## Plasma small molecules of female and male F344 rats over 8 weeks of treadmill endurance training (untargeted reversed-phase LC-MS, positive mode)

Six-month-old Fischer 344 rats of both sexes ran on a treadmill five days a week at roughly 70% of their VO2max, with session length and intensity rising progressively, for 1, 2, 4 or 8 weeks. Sedentary controls sat in a stationary treadmill lane on the same schedule and were collected alongside the 8-week trained group. Plasma was profiled by untargeted reversed-phase liquid chromatography–mass spectrometry in positive ion mode, which favours acylcarnitines, lipids and other moderately polar to apolar small molecules.

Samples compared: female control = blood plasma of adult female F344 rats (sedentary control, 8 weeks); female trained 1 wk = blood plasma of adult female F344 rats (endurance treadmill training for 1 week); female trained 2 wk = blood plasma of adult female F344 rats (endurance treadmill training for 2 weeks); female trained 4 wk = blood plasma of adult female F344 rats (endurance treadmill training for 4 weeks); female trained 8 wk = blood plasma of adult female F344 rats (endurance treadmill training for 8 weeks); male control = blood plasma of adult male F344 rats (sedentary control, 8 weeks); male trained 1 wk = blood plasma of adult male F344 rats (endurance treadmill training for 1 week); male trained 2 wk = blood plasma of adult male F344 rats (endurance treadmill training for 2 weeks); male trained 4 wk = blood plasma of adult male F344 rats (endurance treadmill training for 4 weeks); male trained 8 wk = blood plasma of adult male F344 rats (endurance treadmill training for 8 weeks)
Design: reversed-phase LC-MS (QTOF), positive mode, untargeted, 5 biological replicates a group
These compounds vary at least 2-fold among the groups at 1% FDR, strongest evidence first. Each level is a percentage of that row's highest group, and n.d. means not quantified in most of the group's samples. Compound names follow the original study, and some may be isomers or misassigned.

| compound | female control | female trained 1 wk | female trained 2 wk | female trained 4 wk | female trained 8 wk | male control | male trained 1 wk | male trained 2 wk | male trained 4 wk | male trained 8 wk |
| --- | --- | --- | --- | --- | --- | --- | --- | --- | --- | --- |
| Glycocholic acid | 60 | 100 | 55 | 59 | 57 | 21 | 3 | 12 | 3 | 10 |
| CAR 16:1 | 100 | 75 | 98 | 44 | 39 | 27 | 25 | 27 | 23 | 16 |
| CAR 16:3 | 62 | 81 | 100 | 43 | 37 | 26 | 28 | 30 | 22 | 17 |
| Suberic acid | 34 | 27 | 30 | 25 | 30 | 76 | 100 | 89 | 85 | 83 |
| DG 34:2 | 20 | 17 | 16 | 14 | 22 | 100 | 62 | 53 | 94 | 95 |
| CAR 14:1 | 75 | 86 | 100 | 54 | 41 | 32 | 32 | 36 | 28 | 22 |
| CAR 20:0 | 73 | 91 | 100 | 74 | 53 | 43 | 48 | 50 | 37 | 25 |
| SM 36:2;O2 | 66 | 95 | 100 | 72 | 51 | 39 | 36 | 50 | 32 | 30 |
| CAR 14:2 | 78 | 93 | 100 | 60 | 57 | 39 | 42 | 46 | 38 | 29 |
| DG 36:3 | 31 | 26 | 22 | 26 | 38 | 87 | 60 | 57 | 100 | 57 |
| Serotonin | 60 | 58 | 56 | 25 | 36 | 100 | 5 | 75 | 66 | 59 |
| CAR 14:0 | 90 | 92 | 100 | 58 | 57 | 46 | 43 | 47 | 37 | 29 |
| CAR 18:2 | 83 | 84 | 100 | 59 | 45 | 41 | 45 | 46 | 35 | 27 |
| CAR 18:1 | 71 | 84 | 100 | 51 | 48 | 46 | 44 | 47 | 35 | 27 |
| Carnitine | 45 | 40 | 40 | 49 | 46 | 84 | 87 | 100 | 77 | 56 |
| N-Acetylmethionine | 67 | 81 | 100 | 75 | 72 | 43 | 58 | 56 | 49 | 36 |
| CAR 4:0 | 43 | 35 | 34 | 52 | 58 | 94 | 100 | 88 | 91 | 69 |
| CAR 18:0 | 71 | 92 | 100 | 67 | 55 | 45 | 52 | 56 | 42 | 37 |
| DG 34:1 | 44 | 25 | 24 | 28 | 43 | 100 | 67 | 55 | 87 | 71 |
| CAR 16:2 | 74 | 100 | 96 | 54 | 38 | 34 | 41 | 50 | 37 | 29 |
| CAR 12:1 | 100 | 88 | 91 | 67 | 68 | 41 | 40 | 44 | 38 | 33 |
| SM 36:3;O2 | 88 | 100 | 92 | 86 | 60 | 57 | 56 | 60 | 39 | 40 |
| CAR 5:0 | 53 | 49 | 49 | 50 | 46 | 100 | 97 | 81 | 78 | 88 |
| CAR 16:0 | 89 | 89 | 100 | 63 | 57 | 65 | 62 | 67 | 57 | 38 |
| Kynurenine | 74 | 93 | 100 | 67 | 47 | 85 | 90 | 70 | 46 | 34 |
| DG 18:1_18:1 | 60 | 28 | 40 | 41 | 58 | 100 | 86 | 77 | 100 | 56 |
| CAR 3:0 | 40 | 46 | 47 | 48 | 53 | 78 | 100 | 84 | 98 | 93 |
| SM 36:1;O2 | 62 | 90 | 100 | 73 | 57 | 45 | 44 | 57 | 43 | 39 |
| Biliverdin | 85 | 91 | 100 | 91 | 76 | 68 | 59 | 86 | 42 | 51 |
| Hippuric acid | 59 | 51 | 53 | 60 | 100 | 56 | 21 | 55 | 45 | 39 |
| MG 18:1 | 100 | 46 | 55 | 35 | 77 | 77 | 47 | 38 | 50 | 59 |
| PC 32:1 | 63 | 46 | 44 | 65 | 78 | 55 | 51 | 49 | 58 | 100 |
| CAR 8:1 | 55 | 50 | 55 | 94 | 54 | 58 | 64 | 72 | 100 | 47 |
| 2-Piperidinone | 98 | 98 | 96 | 100 | 96 | 71 | 81 | 57 | 49 | 71 |

Sex dominates the pattern: long-chain acylcarnitines (C14–C20), sphingomyelins and glycocholic acid run higher in females, while diacylglycerols, suberic acid, free carnitine and short-chain acylcarnitines (C3–C5) run higher in males. Within each sex, long-chain acylcarnitines are lower after 8 weeks of training than in sedentary controls. Only the 8-week group has a matched sedentary control, so differences among the 1-, 2- and 4-week groups may partly reflect collection cohort rather than training alone.